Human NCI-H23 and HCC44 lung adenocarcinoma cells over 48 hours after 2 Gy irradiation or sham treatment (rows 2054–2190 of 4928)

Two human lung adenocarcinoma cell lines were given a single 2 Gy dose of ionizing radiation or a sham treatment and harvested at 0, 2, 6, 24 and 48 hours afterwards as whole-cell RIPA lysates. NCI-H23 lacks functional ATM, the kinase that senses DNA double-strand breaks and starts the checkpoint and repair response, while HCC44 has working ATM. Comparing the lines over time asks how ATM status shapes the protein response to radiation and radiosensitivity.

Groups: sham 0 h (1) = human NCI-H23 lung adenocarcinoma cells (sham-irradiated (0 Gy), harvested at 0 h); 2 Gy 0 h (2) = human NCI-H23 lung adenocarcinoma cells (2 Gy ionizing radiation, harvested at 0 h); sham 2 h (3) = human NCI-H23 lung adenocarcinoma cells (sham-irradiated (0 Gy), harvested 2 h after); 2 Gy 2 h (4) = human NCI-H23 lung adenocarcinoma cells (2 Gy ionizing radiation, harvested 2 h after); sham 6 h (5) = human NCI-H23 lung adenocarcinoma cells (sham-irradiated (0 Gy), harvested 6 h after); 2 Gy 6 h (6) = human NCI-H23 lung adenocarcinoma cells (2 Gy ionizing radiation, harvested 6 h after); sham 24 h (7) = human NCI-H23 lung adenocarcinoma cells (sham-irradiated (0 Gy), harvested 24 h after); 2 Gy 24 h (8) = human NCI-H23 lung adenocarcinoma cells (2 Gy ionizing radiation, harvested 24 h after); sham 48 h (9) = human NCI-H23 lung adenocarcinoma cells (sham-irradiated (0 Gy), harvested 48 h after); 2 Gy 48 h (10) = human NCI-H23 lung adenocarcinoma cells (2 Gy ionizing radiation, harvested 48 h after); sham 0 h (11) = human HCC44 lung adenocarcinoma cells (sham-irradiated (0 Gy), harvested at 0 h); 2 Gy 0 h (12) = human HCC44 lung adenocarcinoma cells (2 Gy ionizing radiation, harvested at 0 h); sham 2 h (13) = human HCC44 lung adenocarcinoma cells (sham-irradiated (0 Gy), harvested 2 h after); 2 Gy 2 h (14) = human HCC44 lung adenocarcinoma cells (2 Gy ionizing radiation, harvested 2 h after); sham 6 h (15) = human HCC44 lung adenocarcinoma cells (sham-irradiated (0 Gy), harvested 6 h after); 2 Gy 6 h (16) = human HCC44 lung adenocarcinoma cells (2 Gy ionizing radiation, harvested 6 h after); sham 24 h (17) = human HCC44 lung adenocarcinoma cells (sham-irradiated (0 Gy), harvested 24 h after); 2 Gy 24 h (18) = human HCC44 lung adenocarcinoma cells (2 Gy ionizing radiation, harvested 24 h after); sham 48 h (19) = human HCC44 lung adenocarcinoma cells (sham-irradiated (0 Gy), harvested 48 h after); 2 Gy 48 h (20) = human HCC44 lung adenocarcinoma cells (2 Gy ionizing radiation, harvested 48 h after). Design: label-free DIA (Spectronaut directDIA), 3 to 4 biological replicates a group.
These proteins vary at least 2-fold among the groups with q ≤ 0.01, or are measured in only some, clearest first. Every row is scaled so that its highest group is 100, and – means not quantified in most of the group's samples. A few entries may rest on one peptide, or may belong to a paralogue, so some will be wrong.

gene	description	sham 0 h (1)	2 Gy 0 h (2)	sham 2 h (3)	2 Gy 2 h (4)	sham 6 h (5)	2 Gy 6 h (6)	sham 24 h (7)	2 Gy 24 h (8)	sham 48 h (9)	2 Gy 48 h (10)	sham 0 h (11)	2 Gy 0 h (12)	sham 2 h (13)	2 Gy 2 h (14)	sham 6 h (15)	2 Gy 6 h (16)	sham 24 h (17)	2 Gy 24 h (18)	sham 48 h (19)	2 Gy 48 h (20)
IFT25	Intraflagellar transport protein 25 homolog	49	55	93	80	73	84	93	100	93	94	35	17	37	41	33	32	49	40	53	23
IQCB1	IQ calmodulin-binding motif-containing protein 1	43	52	51	60	58	60	76	74	79	100	13	31	39	31	26	30	33	25	37	36
USP20	Ubiquitin carboxyl-terminal hydrolase 20	49	39	38	50	35	42	37	32	45	44	90	100	95	93	80	86	71	79	66	92
SP100	Nuclear autoantigen Sp-100	53	66	77	61	66	77	80	73	95	100	26	29	37	38	38	37	54	42	66	53
GLE1	mRNA export factor GLE1	100	83	69	64	66	74	74	66	59	48	45	56	34	47	53	46	37	51	28	28
AAMP	Angio-associated migratory cell protein	72	70	100	93	72	89	80	85	55	76	33	28	36	41	39	35	49	40	45	35
SMIM20	Small integral membrane protein 20	100	88	69	56	97	63	58	45	53	49	27	33	21	31	24	24	34	29	39	36
TMA16	Translation machinery-associated protein 16	45	37	53	44	40	41	44	38	41	42	75	78	91	96	92	99	86	89	100	88
RAB33B	Ras-related protein Rab-33B	56	54	38	48	45	43	44	42	43	45	90	100	81	88	85	82	79	81	80	91
FOXP4	Forkhead box protein P4	46	42	40	38	40	44	36	38	33	33	100	71	85	88	92	98	78	92	96	95
ZC3H12C	Probable ribonuclease ZC3H12C	–	59	39	86	61	34	55	85	81	22	7	2	100	81	43	59	48	38	24	33
MARCKSL1	MARCKS-related protein	30	30	27	29	29	30	34	30	26	33	43	53	28	42	41	36	60	48	100	67
SLC25A40	Mitochondrial glutathione transporter SLC25A40	94	100	61	71	88	77	71	72	92	73	38	41	31	43	34	36	33	37	40	54
S100A6	Protein S100-A6	54	70	86	80	75	83	78	97	100	98	32	20	31	34	32	37	59	36	44	27
ASAP1	Arf-GAP with SH3 domain, ANK repeat and PH domain-containing protein 1	75	82	77	80	89	81	84	88	100	94	48	44	50	49	49	51	46	48	48	48
PTPRS	Receptor-type tyrosine-protein phosphatase S	33	44	31	32	38	36	46	47	91	70	69	63	63	56	69	80	97	100	85	90
DICER1	Endoribonuclease Dicer	32	33	39	50	43	39	43	46	43	48	74	68	100	78	70	75	74	70	52	66
CCP110	Centriolar coiled-coil protein of 110 kDa	58	62	70	60	54	63	77	86	100	96	33	26	48	35	27	38	28	34	31	32
NDUFC2	NADH dehydrogenase [ubiquinone] 1 subunit C2	42	53	39	41	46	45	41	41	40	44	98	86	87	88	86	88	98	100	91	96
MT1X	Metallothionein-1X	42	37	100	81	26	73	54	69	25	61	17	6	19	13	11	12	22	9	16	7
COA6	Cytochrome c oxidase assembly factor 6 homolog	38	40	43	29	35	29	40	30	28	27	52	74	60	66	65	59	60	58	100	68
MFSD12	Major facilitator superfamily domain-containing protein 12	63	55	39	51	54	46	37	35	30	25	100	96	86	84	88	89	76	79	51	79
FAM3A	Protein FAM3A	57	53	41	50	51	43	40	41	39	37	100	93	79	81	81	86	63	75	66	69
TBC1D9B	TBC1 domain family member 9B	46	48	62	67	57	65	74	86	90	100	25	45	20	25	30	28	36	28	33	26
TBK1	Serine/threonine-protein kinase TBK1	70	69	75	82	79	82	82	91	100	91	39	39	59	46	40	44	50	44	43	44
B3GNT2	N-acetyllactosaminide beta-1,3-N-acetylglucosaminyltransferase 2	62	57	45	47	57	49	43	46	31	38	100	92	86	83	84	85	63	79	72	71
TRIM13	E3 ubiquitin-protein ligase TRIM13	50	49	46	40	42	42	35	36	29	31	98	74	81	100	96	94	82	83	67	64
RTL8C	Retrotransposon Gag-like protein 8C	76	79	86	82	80	85	90	98	91	100	41	40	42	42	34	36	47	35	37	31
CD14	Monocyte differentiation antigen CD14	21	27	21	20	15	20	20	17	16	22	20	22	17	24	24	27	49	48	100	66
B3GNT3	N-acetyllactosaminide beta-1,3-N-acetylglucosaminyltransferase 3	15	–	–	27	–	13	13	16	17	–	65	100	71	86	39	72	39	50	51	35
VARS2	valine--tRNA ligase	96	97	66	74	88	74	82	83	100	76	47	42	39	43	40	43	41	43	45	51
THUMPD3	tRNA (guanine(6)-N(2))-methyltransferase THUMP3	66	62	77	89	65	92	95	100	83	86	32	27	34	32	32	32	47	30	34	31
RRP12	RRP12-like protein	100	64	83	68	76	74	95	70	68	48	41	48	40	40	43	38	35	43	26	31
PRTFDC1	Phosphoribosyltransferase domain-containing protein 1	64	66	78	83	73	100	89	98	97	99	42	31	37	40	36	39	53	29	46	47
LAMC1	Laminin subunit gamma-1	45	48	41	37	38	40	42	41	43	48	99	91	83	84	89	100	65	78	59	64
PGLS	6-phosphogluconolactonase	53	54	77	74	62	82	80	85	94	100	33	45	28	29	35	33	42	28	40	36
CPSF1	Cleavage and polyadenylation specificity factor subunit 1	100	49	45	33	45	46	62	36	37	27	26	36	15	23	25	16	21	31	22	25
ZC3HC1	Zinc finger C3HC-type protein 1	44	46	82	88	68	86	87	98	98	100	21	16	68	54	41	55	71	59	89	78
SSBP2	Single-stranded DNA-binding protein 2	–	–	–	–	–	7	–	–	–	–	38	40	39	43	61	45	49	46	100	71
GTSE1	G2 and S phase-expressed protein 1	69	69	75	68	73	90	69	100	47	71	44	48	51	51	47	83	34	42	44	41
GYG1	Glycogenin-1	57	59	74	69	56	79	78	80	80	100	33	36	32	31	34	38	47	31	42	26
CKB	Creatine kinase B-type	20	21	26	30	26	28	29	35	37	51	70	50	69	46	55	59	100	60	99	70
CALR	Calreticulin	36	43	34	30	34	33	34	35	40	37	75	73	73	72	74	73	84	100	95	87
MAST2	Microtubule-associated serine/threonine-protein kinase 2	35	56	68	41	60	50	68	62	59	76	11	9	27	30	22	31	66	45	100	76
MPHOSPH10	U3 small nucleolar ribonucleoprotein protein MPP10	100	46	65	42	43	53	47	40	41	37	22	29	17	21	27	23	21	27	23	20
PSMB5	Proteasome subunit beta type-5	47	50	78	63	56	83	74	84	80	100	28	26	34	36	36	34	47	28	35	22
RAB11FIP5	RAB11 family interacting protein 5	57	63	45	46	47	41	47	44	48	52	100	95	79	77	89	84	80	81	77	74
SPATS2	Spermatogenesis-associated serine-rich protein 2	47	45	53	60	53	50	52	58	54	57	88	88	100	79	96	93	79	83	74	81
DNAJC17	DnaJ homolog subfamily C member 17	83	67	100	62	59	79	87	61	62	75	36	45	39	48	47	42	41	39	42	29
FRY	FRY microtubule binding protein	48	44	55	68	46	59	56	75	91	100	26	–	21	31	28	27	29	22	28	21
MRPL52	Large ribosomal subunit protein mL52	51	60	36	35	69	28	31	20	19	25	100	85	57	80	89	77	59	92	88	65
BPGM	Bisphosphoglycerate mutase	65	50	75	83	57	85	83	92	99	100	32	–	28	21	38	22	26	16	–	12
B4GALT2	Beta-1,4-galactosyltransferase 2	47	37	26	29	35	37	35	31	22	29	77	100	78	68	79	73	57	69	45	48
MAGOHB	Protein mago nashi homolog 2	100	57	65	57	65	68	76	80	65	62	28	28	30	27	31	30	38	39	32	32
EGR1	Early growth response protein 1	73	37	66	30	26	27	100	90	85	82	–	–	–	13	–	–	–	–	–	–
ERGIC2	Endoplasmic reticulum-Golgi intermediate compartment protein 2	100	99	71	76	94	82	79	78	88	86	48	46	48	53	44	48	46	48	42	47
RPS28	Small ribosomal subunit protein eS28	41	47	58	33	43	42	44	41	35	44	73	89	68	74	85	80	70	69	100	69
HRAS	HRas proto-oncogene, GTPase	44	46	31	44	45	34	38	36	32	28	87	98	90	85	84	84	91	100	86	86
METAP1D	Methionine aminopeptidase 1D, mitochondrial	86	100	65	70	95	71	70	75	69	68	–	–	28	38	–	22	18	36	12	17
PLCD3	1-phosphatidylinositol 4,5-bisphosphate phosphodiesterase delta-3	39	41	35	46	48	38	40	41	39	36	90	100	83	78	75	86	86	93	73	99
E9PSI1	Transmembrane 9 superfamily member	58	61	46	49	53	54	47	49	52	42	100	96	88	86	86	91	83	89	90	90
TICAM1	TIR domain-containing adapter molecule 1	76	67	73	74	78	82	69	90	100	73	–	–	19	–	13	25	23	–	–	16
SYT1	Synaptotagmin-1	56	57	36	42	50	46	51	60	100	98	35	21	27	32	27	22	23	31	31	32
ETV6	Transcription factor ETV6	39	42	43	36	36	39	39	40	39	36	100	83	89	91	95	93	80	88	80	85
WDR89	WD repeat-containing protein 89	100	44	51	45	43	49	60	60	65	54	30	50	19	28	30	30	28	34	22	25
KDM1B	Lysine-specific histone demethylase 2	100	81	78	73	92	70	82	81	88	86	52	45	47	54	48	50	37	41	39	41
LRP10	Low-density lipoprotein receptor-related protein 10	47	52	33	36	35	35	42	48	67	61	97	97	81	79	74	89	69	81	82	100
ITPK1	Inositol-tetrakisphosphate 1-kinase	27	26	30	38	26	32	29	41	36	34	50	51	48	39	50	49	100	63	85	78
PLEC	Plectin	38	37	59	55	47	44	40	44	50	49	81	72	100	85	84	87	49	70	35	43
HEXIM2	Protein HEXIM2	48	49	80	44	55	64	91	67	83	100	30	11	39	44	36	38	53	39	56	54
KCTD12	BTB/POZ domain-containing protein KCTD12	56	51	65	49	54	72	61	78	91	100	48	–	31	33	22	27	32	26	28	32
MARS2	Methionine--tRNA ligase, mitochondrial	100	94	65	75	90	81	75	74	84	75	46	47	43	47	42	48	39	44	47	57
OGA	Protein O-GlcNAcase	53	53	67	69	50	73	77	85	100	88	31	28	30	27	28	29	45	27	34	27
CCDC88A	Girdin	64	66	72	72	72	76	85	94	100	92	39	34	46	40	37	42	52	38	45	43
NDUFS4	NADH dehydrogenase [ubiquinone] iron-sulfur protein 4, mitochondrial	50	57	36	30	39	36	37	34	24	35	84	72	73	83	86	77	74	89	100	88
NHS	Actin remodeling regulator NHS	84	94	87	90	100	94	81	86	86	76	41	41	54	48	54	56	50	52	58	52
RNF169	E3 ubiquitin-protein ligase RNF169	100	73	67	37	63	50	76	56	65	43	33	21	23	34	36	28	24	35	24	30
CHMP6	Charged multivesicular body protein 6	31	41	29	30	29	32	32	28	31	30	83	62	62	74	67	73	85	91	100	80
MVD	Mevalonate diphosphate decarboxylase	27	29	39	46	38	47	46	57	54	59	63	62	78	59	70	76	100	61	85	75
PPP1R11	E3 ubiquitin-protein ligase PPP1R11	73	70	98	82	62	100	89	90	87	99	21	25	24	29	32	32	49	23	40	22
RPAIN	RPA-interacting protein	55	30	40	54	45	71	71	76	93	100	–	–	–	–	22	–	20	–	–	23
RUFY1	RUN and FYVE domain-containing protein 1	65	62	71	74	69	81	92	96	100	95	39	41	53	50	44	48	65	50	67	65
EPRS1	Bifunctional glutamate/proline--tRNA ligase	68	69	71	75	78	77	80	90	100	79	45	45	45	45	44	42	49	45	43	47
VPS13C	Intermembrane lipid transfer protein VPS13C	45	52	40	48	54	41	43	48	52	52	77	86	89	80	84	92	85	94	86	100
STAT3	Signal transducer and activator of transcription 3	64	60	82	80	70	88	90	96	100	95	32	31	48	37	39	37	53	36	42	41
SFN	14-3-3 protein sigma	55	60	79	63	55	85	76	77	95	100	33	28	32	36	33	34	44	29	32	20
RPS6KA5	Ribosomal protein S6 kinase alpha-5	23	30	34	30	15	13	24	36	34	30	42	32	74	48	78	66	100	74	86	74
ZNF706	Zinc finger protein 706	26	32	36	21	35	21	20	12	24	29	87	100	81	35	72	66	51	38	53	47
PGAP1	GPI inositol-deacylase	54	56	38	58	63	45	65	75	100	78	25	–	37	42	26	37	40	29	28	36
SLC3A2	Amino acid transporter heavy chain SLC3A2	36	52	38	38	42	37	38	36	39	39	94	93	73	87	89	84	90	95	100	83
PMS2	Mismatch repair endonuclease PMS2	83	83	82	87	88	82	85	89	100	92	45	45	50	52	55	51	46	50	49	58
ABRAXAS2	BRISC complex subunit Abraxas 2	56	49	69	65	53	73	78	85	100	88	37	30	38	33	30	31	51	31	43	32
SLC4A7	Sodium bicarbonate cotransporter 3	42	51	39	40	45	40	48	52	100	88	47	50	42	43	41	43	35	40	44	51
ACSL4	Long-chain-fatty-acid--CoA ligase 4	50	51	37	46	50	42	40	44	50	46	83	84	68	74	72	77	74	86	87	100
CLIC1	Chloride intracellular channel protein 1	58	63	92	82	67	87	79	92	96	100	38	34	36	35	37	36	44	28	33	26
SFSWAP	Splicing factor, suppressor of white-apricot homolog	100	70	78	78	86	84	83	88	97	90	50	48	46	57	62	57	42	59	47	39
MIDEAS	Mitotic deacetylase associated SANT domain protein	53	41	35	36	29	31	48	39	35	34	100	92	69	72	80	65	68	98	71	71
DYNLT3	Dynein light chain Tctex-type 3	63	74	56	50	48	64	73	77	100	97	43	14	35	30	38	43	41	41	30	39
NCKAP1	Nck-associated protein 1	79	77	72	81	85	81	85	89	100	85	48	49	57	53	49	52	54	52	49	57
ST6GALNAC4	Alpha-N-acetyl-neuraminyl-2,3-beta-galactosyl-1,3-N-acetyl-galactosaminide alpha-2,6-sialyltransferase	41	34	34	44	38	31	34	35	37	45	90	100	68	79	78	81	63	76	80	79
GPKOW	G-patch domain and KOW motifs-containing protein	76	74	100	87	86	89	95	91	85	95	47	46	56	58	56	54	49	48	48	46
ATP1A1	Sodium/potassium-transporting ATPase subunit alpha-1	49	53	40	44	48	45	40	41	53	44	96	100	72	83	85	83	78	86	85	90
NSUN2	RNA cytosine C(5)-methyltransferase NSUN2	38	38	47	53	42	48	45	53	51	53	90	78	100	84	81	81	77	60	68	82
DXO	Decapping and exoribonuclease protein	35	33	36	43	40	40	45	42	64	52	82	80	92	98	82	85	86	80	87	100
DLGAP4	Disks large-associated protein 4	76	100	95	84	85	97	84	75	83	85	47	39	50	50	44	47	27	32	35	34
LRR1	Leucine-rich repeat protein 1	43	45	58	66	62	59	52	54	21	37	79	71	84	94	81	100	64	67	56	51
CHMP7	Charged multivesicular body protein 7	70	81	72	76	69	79	80	84	97	100	34	44	32	34	33	35	37	32	34	39
DNM1L	Dynamin-1-like protein	59	59	83	78	68	85	85	91	100	100	25	27	56	39	36	34	49	35	53	45
HEXB	Beta-hexosaminidase subunit beta	57	66	49	53	53	48	38	43	42	46	85	90	73	77	83	86	77	88	100	91
PGP	Glycerol-3-phosphate phosphatase	56	55	76	74	64	86	83	100	94	89	33	30	32	31	31	31	56	29	43	33
CMBL	Carboxymethylenebutenolidase homolog	47	45	74	60	50	67	68	81	86	100	30	25	28	29	29	30	56	33	58	34
ECM1	Extracellular matrix protein 1	30	–	–	18	–	–	–	–	23	38	87	100	74	74	87	80	66	76	57	51
POLD4	DNA polymerase delta subunit 4	23	21	29	21	32	32	37	62	78	100	10	–	–	14	–	14	–	–	–	–
ITGB3	Integrin beta-3	26	30	25	31	27	30	29	30	40	34	100	85	81	92	98	94	71	86	88	87
CIAO3	Cytosolic iron-sulfur assembly component 3	73	56	67	74	74	87	79	100	79	94	24	34	26	24	18	27	40	23	33	28
RBM8A	RNA-binding protein 8A	74	58	100	66	62	89	81	84	70	77	33	24	31	34	30	22	43	35	34	36
TTC13	Tetratricopeptide repeat protein 13	52	51	37	51	49	47	46	52	53	51	92	87	85	78	83	84	79	87	92	100
NUFIP2	FMR1-interacting protein NUFIP2	56	56	70	60	63	56	55	48	44	45	93	95	85	87	100	86	63	77	69	63
TRAF3	TNF receptor-associated factor 3	24	37	23	32	27	41	29	31	35	49	84	75	96	100	100	93	76	87	58	61
MYO18A	Unconventional myosin-XVIIIa	21	19	20	25	24	23	28	29	32	24	41	43	53	35	46	52	46	70	48	100
GIPC1	PDZ domain-containing protein GIPC1	48	53	47	50	45	45	48	51	41	47	93	95	82	92	89	92	94	100	88	90
EBI3	Interleukin-27 subunit beta	92	100	57	100	65	55	49	52	49	66	–	–	–	11	–	–	–	–	–	–
RRM1	Ribonucleoside-diphosphate reductase large subunit	29	26	37	41	30	38	36	40	39	35	59	52	61	48	58	63	100	59	76	62
PYM1	Partner of Y14 and mago	69	76	96	78	79	92	93	82	93	100	39	38	40	43	44	40	40	33	53	44
CTPS1	CTP synthase 1	66	62	75	91	72	87	84	100	100	100	40	41	42	37	40	41	53	34	38	34
CTDSP1	Carboxy-terminal domain RNA polymerase II polypeptide A small phosphatase 1	93	100	79	89	86	98	88	89	71	70	45	44	33	46	42	40	47	43	45	54
TTC4	Tetratricopeptide repeat protein 4	66	67	92	92	74	94	87	100	90	97	64	62	59	59	65	56	57	42	38	28
GHDC	GH3 domain-containing protein	96	100	72	85	96	86	77	77	77	69	59	57	57	55	53	54	43	51	41	53
MRTFB	Myocardin-related transcription factor B	87	91	86	86	84	100	97	92	94	89	36	33	41	38	41	42	53	43	54	51
MYH10	Myosin-10	19	20	18	21	21	19	24	29	37	28	54	55	61	44	54	63	53	71	41	100
C15orf61	Uncharacterized protein C15orf61	92	69	53	40	61	71	79	72	100	73	32	37	38	27	26	35	25	28	21	50
CLCN7	H(+)/Cl(-) exchange transporter 7	57	58	42	51	53	45	43	43	44	38	100	90	84	75	77	85	74	86	72	91
MT1A	Metallothionein-1A	30	48	61	100	–	84	42	67	41	–	–	–	–	–	–	–	28	–	–	9
B2M	Beta-2-microglobulin	34	42	30	38	37	35	27	24	26	32	69	95	82	74	74	76	74	86	100	88
ACO2	Aconitate hydratase, mitochondrial	100	87	64	68	79	72	66	68	84	72	38	42	39	47	38	37	40	47	45	54
CCDC25	Coiled-coil domain-containing protein 25	60	57	66	65	61	65	63	73	98	100	32	34	50	46	47	44	58	40	57	57
KIF3B	Kinesin-like protein KIF3B	57	59	79	80	68	84	83	90	100	94	28	26	48	35	33	36	50	29	39	36